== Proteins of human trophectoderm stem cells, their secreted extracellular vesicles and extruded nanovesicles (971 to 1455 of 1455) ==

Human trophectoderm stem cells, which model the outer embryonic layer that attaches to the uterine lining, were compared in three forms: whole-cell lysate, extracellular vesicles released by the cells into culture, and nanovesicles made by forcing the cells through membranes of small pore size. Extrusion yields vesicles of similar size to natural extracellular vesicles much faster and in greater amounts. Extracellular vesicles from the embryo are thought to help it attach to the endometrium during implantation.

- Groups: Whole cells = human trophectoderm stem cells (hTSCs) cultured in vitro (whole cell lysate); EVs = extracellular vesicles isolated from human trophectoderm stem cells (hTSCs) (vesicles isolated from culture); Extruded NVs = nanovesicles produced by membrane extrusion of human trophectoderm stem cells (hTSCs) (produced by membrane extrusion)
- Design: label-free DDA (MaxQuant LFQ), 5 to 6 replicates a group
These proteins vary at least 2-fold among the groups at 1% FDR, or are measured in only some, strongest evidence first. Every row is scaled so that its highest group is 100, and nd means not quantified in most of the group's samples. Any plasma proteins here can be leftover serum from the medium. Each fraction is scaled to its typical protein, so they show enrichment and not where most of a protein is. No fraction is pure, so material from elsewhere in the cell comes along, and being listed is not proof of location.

gene	accession	Whole cells	EVs	Extruded NVs
FLNA	Q60FE5	100	49	37
FAF2	Q96CS3	37	nd	100
UGDH	O60701	100	82	21
ZW10	O43264	76	46	100
PLAA	Q9Y263	100	41	nd
EEF1G	P26641	100	80	44
GCDH	Q92947	37	nd	100
EIF2S2	P20042	96	36	100
PITRM1	Q5JRX3	50	nd	100
ERP29	P30040	100	43	77
U2AF2	P26368	100	nd	29
MRPL49	Q13405	30	nd	100
UTRN	P46939	37	100	71
SLIRP	Q9GZT3	33	nd	100
ARPC1A	E9PF58	43	100	20
OXCT1	P55809	44	nd	100
TCIRG1	Q13488	37	45	100
GBA1	P04062	100	40	94
LDLR	P01130	39	35	100
SEC23B	Q15437	61	34	100
RAC2	P15153	35	100	nd
FDXR	P22570	31	nd	100
TFG	Q92734	100	51	44
EIF3E	P60228	100	54	46
PHLDB2	Q86SQ0	37	100	nd
PPP2R5E	Q16537	49	100	21
STK10	O94804	31	100	nd
TGM2	P21980	60	100	39
MYL9	P24844	68	38	100
DTYMK	P23919	100	81	43
EIF4G2	P78344	100	43	38
MRPL24	Q96A35	44	nd	100
CAMK2D	Q13557	50	41	100
RPN2	P04844	60	42	100
REXO2	Q9Y3B8	98	100	33
CD63	P08962	35	100	72
FAH	P16930	42	100	nd
MAP1LC3B/MAP1LC3B2/MAP1LC3A	Q9GZQ8	100	36	32
RPL15	P61313	46	38	100
RPS14	P62263	97	35	100
ANKFY1	Q9P2R3	42	63	100
MBOAT7	Q96N66	55	35	100
AKAP12	Q02952	44	100	nd
COTL1	Q14019	30	100	nd
PTCD3	Q96EY7	35	nd	100
IFIT3	O14879	100	34	nd
CLINT1	Q14677	100	nd	37
PRKAR1A	P10644	92	100	37
CHD4	Q14839	100	nd	42
PRSS23	O95084	40	100	31
SNX33	Q8WV41	nd	100	44
KIDINS220	Q9ULH0	nd	100	36
TPT1	P13693	100	90	33
PYCR1	P32322	23	nd	100
ME2	P23368	43	nd	100
VAMP7	P51809	45	nd	100
TMED10	P49755	60	39	100
SH3GLB1	Q9Y371	87	100	35
FAM120A	Q9NZB2	71	40	100
IGF2BP3	O00425	69	45	100
MAT2B	Q9NZL9	100	41	92
GIT2	Q14161	39	100	54
HADH	Q16836	38	28	100
GPD2	P43304	50	nd	100
COL1A1	P02452	100	37	45
EIF2AK2	P19525	100	49	85
CERS2	Q96G23	43	31	100
UNC45A	Q9H3U1	55	39	100
UQCRFS1/UQCRFS1P1	P47985	43	nd	100
MGAT1	P26572	35	nd	100
PDP1	Q9P0J1	29	nd	100
EIF4A2	Q14240	100	33	nd
SEC23IP	Q9Y6Y8	100	41	40
CSRP1	P21291	77	43	100
NDUFB6	O95139	29	nd	100
HCCS	P53701	29	nd	100
TMPO	P42166	100	nd	38
TUBG1/TUBG2	P23258	41	35	100
TMOD3	Q9NYL9	100	44	nd
BNIP1	Q12981	23	nd	100
MRPS21	P82921	33	nd	100
CTSB	P07858	100	33	34
MFN2	O95140	40	nd	100
PDIA6	Q15084	100	48	66
MMUT	P22033	26	nd	100
ST13/ST13P4/ST13P5	P50502	100	42	nd
ABCE1	P61221	74	49	100
QSOX1	O00391	32	100	84
AIMP1	Q12904	100	35	83
TIMP3	P35625	22	100	32
TXNDC12	O95881	100	44	nd
ARFIP1	P53367	100	41	nd
MCM3	P25205	100	nd	39
P4HA1	P13674	68	40	100
AKR7A2	O43488	100	86	47
TJP1	Q07157	50	100	40
UBE2O	Q9C0C9	45	100	nd
PRKAR2A	P13861	100	99	35
ERP44	Q9BS26	91	43	100
CCDC6	Q16204	100	46	nd
ABCD3	P28288	45	nd	100
TGFBR1	P36897	nd	100	46
COX7A2	P14406	100	23	90
DRG1	Q9Y295	100	63	45
STAM2	O75886	44	100	42
PRKRA	O75569	34	nd	100
DPM1	O60762	66	40	100
ATL2	Q8NHH9	46	nd	100
RPL3	P39023	49	45	100
GSTM2	P28161	44	100	nd
KPNB1	Q14974	78	100	37
OSTF1	Q92882	50	100	nd
SLC27A4	Q6P1M0	40	nd	100
HK2	P52789	100	53	32
STX12	Q86Y82	44	43	100
SCAMP1	O15126	46	nd	100
PCCB	P05166	39	nd	100
FNDC3B	Q53EP0	40	nd	100
PIEZO1	Q92508	43	100	nd
RAB7A	P51149	45	100	67
RAB32	Q13637	49	78	100
ARHGAP18	Q8N392	43	100	nd
ME1	P48163	47	100	nd
NAPA	P54920	43	100	47
M6PR	P20645	100	44	nd
ANLN	Q9NQW6	100	49	nd
STRN3	Q13033	61	31	100
HIP1	O00291	36	63	100
UBA3	Q8TBC4	100	41	nd
EXOC2	Q96KP1	44	100	61
ADK	P55263	40	100	nd
NDUFA12	Q9UI09	39	nd	100
ANKRD13A	Q8IZ07	48	100	nd
HNRNPA0	Q13151	100	nd	33
ATP11C	Q8NB49	nd	100	40
PPP2R1A	P30153	91	100	26
DSTN	P60981	44	100	nd
RAB3GAP2	Q9H2M9	100	41	63
ATP6V0A1	Q93050	39	100	78
AARS1	P49588	79	100	35
AMFR	Q9UKV5	32	nd	100
WASHC5	Q12768	26	30	100
HMGCL	P35914	41	nd	100
TMED9	Q9BVK6	25	36	100
AASS	Q9UDR5	42	nd	100
PIGK	Q92643	42	38	100
UQCRB	P14927	nd	38	100
FLNB	O75369	100	51	41
IDH1	O75874	58	100	32
STX5	Q13190	41	nd	100
TARDBP	Q13148	100	45	39
PACS1	Q6VY07	44	100	nd
TMEM165	Q9HC07	41	nd	100
HSPH1	Q92598	100	83	36
MCM4	P33991	100	nd	39
RBCK1	Q9BYM8	39	nd	100
DNAJB11	Q9UBS4	95	46	100
TMEM205	Q6UW68	40	nd	100
FKBP11	Q9NYL4	40	nd	100
CDK1	P06493	80	48	100
TCP11L1	Q9NUJ3	43	100	nd
RPL26/RPL26L1	P61254	nd	26	100
PI4K2A	Q9BTU6	53	47	100
HYI	Q5T013	39	nd	100
ABHD10	Q9NUJ1	49	nd	100
RAB43	Q86YS6	32	60	100
SNAP29	O95721	42	100	nd
NDUFA10	O95299	46	nd	100
HNRNPH2	P55795	100	nd	42
PMPCA	Q10713	37	nd	100
TBL1XR1	Q9BZK7	48	nd	100
RAB3A	P20336	43	100	92
HGS	O14964	65	100	31
ABI2	Q9NYB9	41	100	nd
ACTR1A	P61163	41	100	40
EXOC6B	Q9Y2D4	45	100	62
CSNK2B	P67870	45	50	100
RPS20	P60866	77	28	100
ERGIC1	Q969X5	38	46	100
MT-ND1	P03886	40	nd	100
VAV2	P52735	37	nd	100
LAMP2	P13473	28	66	100
KPNA6/KPNA5	O60684	100	98	45
YTHDF3	Q7Z739	100	nd	43
PDAP1	Q13442	100	49	nd
USP10	Q14694	95	47	100
TKT	P29401	100	48	29
MYL3	P08590	nd	38	100
AKT1	P31749	48	100	nd
TSC2	P49815	37	33	100
ITM2C	Q9NQX7	40	100	94
DDX42	Q86XP3	100	nd	46
CFL2	Q9Y281	50	100	nd
EHBP1L1	Q8N3D4	38	100	nd
STUB1	Q9UNE7	50	100	nd
PFN2	C9J0J7	41	100	nd
VPS18	Q9P253	41	nd	100
COLGALT1	Q8NBJ5	100	36	91
EIF2S3/EIF2S3B	P41091	96	50	100
MRPS27	Q92552	41	nd	100
MIA3	Q5JRA6	45	nd	100
CDS2	O95674	46	nd	100
CAD	P27708	59	49	100
PGD	P52209	67	100	44
ASCC3	Q8N3C0	45	44	100
PABPC4	Q13310	90	45	100
ARHGAP1	Q07960	100	74	41
UBA5	Q9GZZ9	100	43	nd
PPM1B	O75688	39	100	nd
IDE	P14735	91	100	48
RPS13	P62277	100	46	94
VPS35	Q96QK1	89	100	34
RPS3A	P61247	70	47	100
GOLGB1	Q14789	100	nd	45
DHX57	Q6P158	47	nd	100
MCU	Q8NE86	48	nd	100
STX7	O15400	47	71	100
RDH14	Q9HBH5	34	nd	100
TPD52L2	O43399	100	48	78
B3GAT3	O94766	42	nd	100
RPL30	P62888	94	38	100
TOR1AIP2	Q8NFQ8	46	nd	100
PRXL2A	Q9BRX8	64	43	100
TPRG1L	Q5T0D9	41	nd	100
AIFM1	O95831	47	nd	100
NRBP1	Q9UHY1	48	100	nd
CRAT	P43155	45	nd	100
RETREG3	Q86VR2	38	51	100
PSMD1	Q99460	100	48	44
PPP1CA	P62136	55	100	40
LPCAT4	Q643R3	46	nd	100
EMILIN1	Q9Y6C2	38	55	100
MCCC2	Q9HCC0	45	nd	100
DAP3	P51398	46	nd	100
AGFG1	P52594	100	41	75
ALDH9A1	P49189	100	73	41
FNDC3A	Q9Y2H6	40	nd	100
CANX	P27824	51	47	100
SEMA3C	Q99985	nd	100	33
CKAP5	Q14008	100	48	70
ACOX3	O15254	43	nd	100
GRHPR	Q9UBQ7	100	95	47
ARL8A	Q96BM9	46	100	87
PTK2	Q05397	53	100	48
LARS2	Q15031	40	nd	100
DHCR24	Q15392	42	73	100
HSD17B11	Q8NBQ5	36	nd	100
EARS2	Q5JPH6	35	nd	100
ABHD16A	O95870	44	nd	100
NUP88	Q99567	100	nd	46
MRPL9	Q9BYD2	49	nd	100
BAG6	P46379	100	47	47
NDUFAF2	Q8N183	49	nd	100
SNX17	Q15036	50	100	nd
VAMP3	Q15836	45	100	58
FTL	P02792	50	100	42
MRPS35	P82673	38	nd	100
LGALS3	P17931	100	96	43
BCR	P11274	43	100	nd
NUTF2	P61970	36	100	nd
RPS26/RPS26P11	P62854	36	nd	100
GBE1	Q04446	39	100	nd
NMD3	Q96D46	43	nd	100
TMEM222	Q9H0R3	41	100	69
RAB18	Q9NP72	43	71	100
CYB5B	O43169	62	50	100
ALDH1B1	P30837	45	nd	100
GADD45GIP1	Q8TAE8	40	nd	100
TSR1	Q2NL82	97	40	100
PPP3R1	P63098	47	100	nd
AP2A2	O94973	46	100	59
SEPTIN6	Q14141	91	46	100
AP3S1	Q92572	100	nd	49
ADPRS	Q9NX46	100	47	58
MRPL16	Q9NX20	39	nd	100
MRPS5	P82675	45	nd	100
AKR1A1	P14550	90	100	39
HACL1	Q9UJ83	40	nd	100
SAMHD1	Q9Y3Z3	41	nd	100
RRS1	Q15050	49	nd	100
GAPDH	P04406	60	100	40
EIF3K	Q9UBQ5	100	44	53
PDCD11	Q14690	44	nd	100
UTP20	O75691	47	nd	100
RPL5	P46777	83	48	100
ARHGEF7	Q14155	43	100	49
P3H3	Q8IVL6	100	50	64
NDUFA11	Q86Y39	41	nd	100
EMC7	Q9NPA0	48	nd	100
P3H1	Q32P28	100	50	48
DHCR7	Q9UBM7	48	nd	100
RPL11	P62913	100	46	97
PDCD5	O14737	100	52	nd
CARHSP1	Q9Y2V2	49	100	nd
COX7A2L	O14548	44	nd	100
EIF2S1	P05198	100	47	97
NDUFS5	O43920	47	nd	100
MRPL17	Q9NRX2	49	nd	100
FADS1	O60427	46	nd	100
BCAP31	P51572	61	41	100
MRPL44	Q9H9J2	47	nd	100
GOLM2	Q6P4E1	42	nd	100
SEPTIN10	Q9P0V9	64	45	100
MGAT2	Q10469	45	nd	100
SH3BGRL3	Q9H299	52	100	nd
TRIOBP	Q9H2D6	49	100	51
PPIL1	Q9Y3C6	100	43	nd
RPL21	P46778	100	47	66
YME1L1	Q96TA2	51	nd	100
SNX18	Q96RF0	45	100	nd
TCAF2	A6NFQ2	49	76	100
AGTRAP	Q6RW13	47	nd	100
LSM2	Q9Y333	100	45	nd
SF3B2	Q13435	100	nd	46
SUCLG1	P53597	46	nd	100
PGM1	P36871	100	95	46
PSMC2	P35998	100	49	54
MAGED2	Q9UNF1	100	65	49
MATR3	P43243	100	nd	56
PPP2R2A	P63151	75	100	47
NAP1L4	Q99733	100	60	nd
H3C15/H3-4/H3-3A/…	Q71DI3	47	nd	100
CSTF1	Q05048	48	nd	100
SLC35B2	Q8TB61	47	nd	100
TXN	P10599	55	100	nd
QARS1	P47897	100	50	96
SFPQ	P23246	100	nd	56
RBM39	Q14498	100	nd	51
MRPS18B	Q9Y676	49	nd	100
CUX1	Q13948	50	nd	100
API5	Q9BZZ5	100	nd	54
H1-5	P16401	39	nd	100
ALYREF	Q86V81	100	nd	54
CNPY2	Q9Y2B0	100	nd	59
GSTM3	P21266	68	100	nd
CSTB	P04080	60	100	nd
CHCHD3	Q9NX63	52	nd	100
RSL1D1	O76021	49	nd	100
HMGA1	P17096	100	nd	67
FTSJ3	Q8IY81	100	nd	65
MCM5	P33992	100	nd	71
CDC5L	Q99459	100	nd	67
HNRNPUL1	Q9BUJ2	100	nd	57
NOP2	P46087	51	nd	100
MCM7	P33993	73	nd	100
DBNL	Q9UJU6	100	70	nd
EIF1/EIF1B	P41567	100	74	nd
ADAR	P55265	64	nd	100
TXNL1	O43396	100	75	nd
H1-2	P16403	56	nd	100
SRSF2	Q01130	64	nd	100
RANBP2	P49792	100	nd	73
NUDT21	O43809	100	nd	76
RBMX/RBMXL1	P38159	100	nd	77
SNRNP200	O75643	79	nd	100
SNRNP70	P08621	100	nd	80
RNPS1	Q15287	61	nd	100
TOP1	P11387	67	nd	100
HDAC2	Q92769	80	nd	100
SRSF1	Q07955	65	nd	100
SYNE1	Q8NF91	73	nd	100
LMNB2	Q03252	75	nd	100
NUP155	O75694	100	nd	81
SUPT16H	Q9Y5B9	70	nd	100
GLO1	Q04760	85	100	nd
UBE2V1	Q13404	100	80	nd
DDX5	P17844	100	nd	85
RCC1	P18754	80	nd	100
SF3B1	O75533	85	nd	100
NOP58	Q9Y2X3	79	nd	100
HP1BP3	Q5SSJ5	80	nd	100
NUDT5	Q9UKK9	88	100	nd
GTPBP4	Q9BZE4	100	nd	88
DDX21	Q9NR30	100	nd	90
SH3GL1	Q99961	100	90	nd
SRSF9	Q13242	90	nd	100
FBL	P22087	92	nd	100
TOP2A	P11388	94	nd	100
PARP1	P09874	93	nd	100
PNP	P00491	100	94	nd
RALY	Q9UKM9	95	nd	100
HMGCS1	Q01581	98	100	nd
MAVS	Q7Z434	100	nd	100
RAD23B	P54727	100	100	nd
PTMA	P06454	100	nd	nd
TSPAN9	O75954	nd	100	nd
CDC42SE2	Q9NRR3	nd	100	nd
TPR	P12270	100	nd	nd
SLC7A11	Q9UPY5	nd	100	nd
RBM8A	Q9Y5S9	100	nd	nd
SLC39A14	Q15043	nd	100	nd
CCNY	Q8ND76	nd	100	nd
SRSF5	Q13243	100	nd	nd
HRH1	P35367	nd	100	nd
CSRP2	Q16527	100	nd	nd
PHLDA1	Q8WV24	nd	100	nd
RELL1	Q8IUW5	nd	100	nd
GNG12	Q9UBI6	nd	100	nd
SLC20A1	Q8WUM9	nd	100	nd
APOO	Q9BUR5	nd	nd	100
THY1	P04216	nd	100	nd
MRPL15	Q9P015	nd	nd	100
SLC29A1	Q99808	nd	100	nd
ENPP1	P22413	nd	100	nd
IGSF8	Q969P0	nd	100	nd
SUPT5H	O00267	100	nd	nd
NASP	P49321	100	nd	nd
LIN7C	Q9NUP9	nd	100	nd
RBM14	Q96PK6	100	nd	nd
UHRF1	Q96T88	100	nd	nd
GPR176	Q14439	nd	100	nd
RIT1	Q92963	nd	100	nd
PSD3	Q9NYI0	nd	100	nd
CAPN5	O15484	nd	100	nd
SMTN	P53814	100	nd	nd
SAFB	Q15424	100	nd	nd
SLC44A2	Q8IWA5	nd	100	nd
PTPRJ	Q12913	nd	100	nd
TYK2	P29597	nd	100	nd
NEO1	Q92859	nd	100	nd
PLCD1	P51178	nd	100	nd
CDH11	P55287	nd	100	nd
KRIT1	O00522	nd	100	nd
DEK	P35659	100	nd	nd
EPHB4	P54760	nd	100	nd
BTN2A1	Q7KYR7	nd	100	nd
RECK	O95980	nd	100	nd
PSPC1	Q8WXF1	100	nd	nd
CCDC80	Q76M96	nd	100	nd
YES1	P07947	nd	100	nd
MCM6	Q14566	100	nd	nd
SAE1	Q9UBE0	100	nd	nd
SF1	Q15637	100	nd	nd
HDGF	P51858	100	nd	nd
RBM25	P49756	100	nd	nd
NCS1	P62166	nd	100	nd
PPM1G	O15355	100	nd	nd
FAM234A	Q9H0X4	nd	100	nd
TRIP11	Q15643	100	nd	nd
INPP5A	Q14642	nd	100	nd
ATXN2L	Q8WWM7	100	nd	nd
CCM2	Q9BSQ5	nd	100	nd
TAOK1	Q7L7X3	nd	100	nd
PSME3	P61289	100	nd	nd
SLC7A1	P30825	nd	100	nd
TMEM51	Q9NW97	nd	100	nd
RAP1A	P62834	nd	100	nd
PLCD3	Q8N3E9	nd	100	nd
HCFC1	P51610	100	nd	nd
DDX46	A0A0C4DG89	100	nd	nd
FAM171A1	Q5VUB5	nd	100	nd
NCAM2	O15394	nd	100	nd
PRRC2C	Q9Y520	100	nd	nd
PTPRF	P10586	nd	100	nd
ITGA4	P13612	nd	100	nd
MCM2	P49736	100	nd	nd
RRAS2	P62070	nd	100	nd
GORASP2	Q9H8Y8	100	nd	nd
CD82	P27701	nd	100	nd
SMAP	O00193	100	nd	nd
PSMB7	Q99436	100	nd	nd
SLC39A6	Q13433	nd	100	nd
MAGOHB	Q96A72	100	nd	nd
EFNB1	P98172	nd	100	nd
SLC39A10	Q9ULF5	nd	100	nd
THRAP3	Q9Y2W1	100	nd	nd
DAG1	Q14118	nd	100	nd
DNASE1L1	P49184	nd	100	nd
GLIPR2	Q9H4G4	nd	100	nd
GNB4	Q9HAV0	nd	100	nd
SRC	P12931	nd	100	nd
MTCH1	Q9NZJ7	nd	nd	100
TTC7B	Q86TV6	nd	100	nd
SLIT2	O94813	nd	100	nd
NOTCH1	P46531	nd	100	nd
PTPRA	P18433	nd	100	nd
EFR3A	Q14156	nd	100	nd
TP53BP1	Q12888	100	nd	nd
EIF4B	P23588	100	nd	nd
SET/SETSIP	Q01105	100	nd	nd
RAP2C	Q9Y3L5	nd	100	nd
ANP32B	Q92688	100	nd	nd
SARNP	P82979	100	nd	nd
CNN1	P51911	100	nd	nd
NDUFS7	O75251	nd	nd	100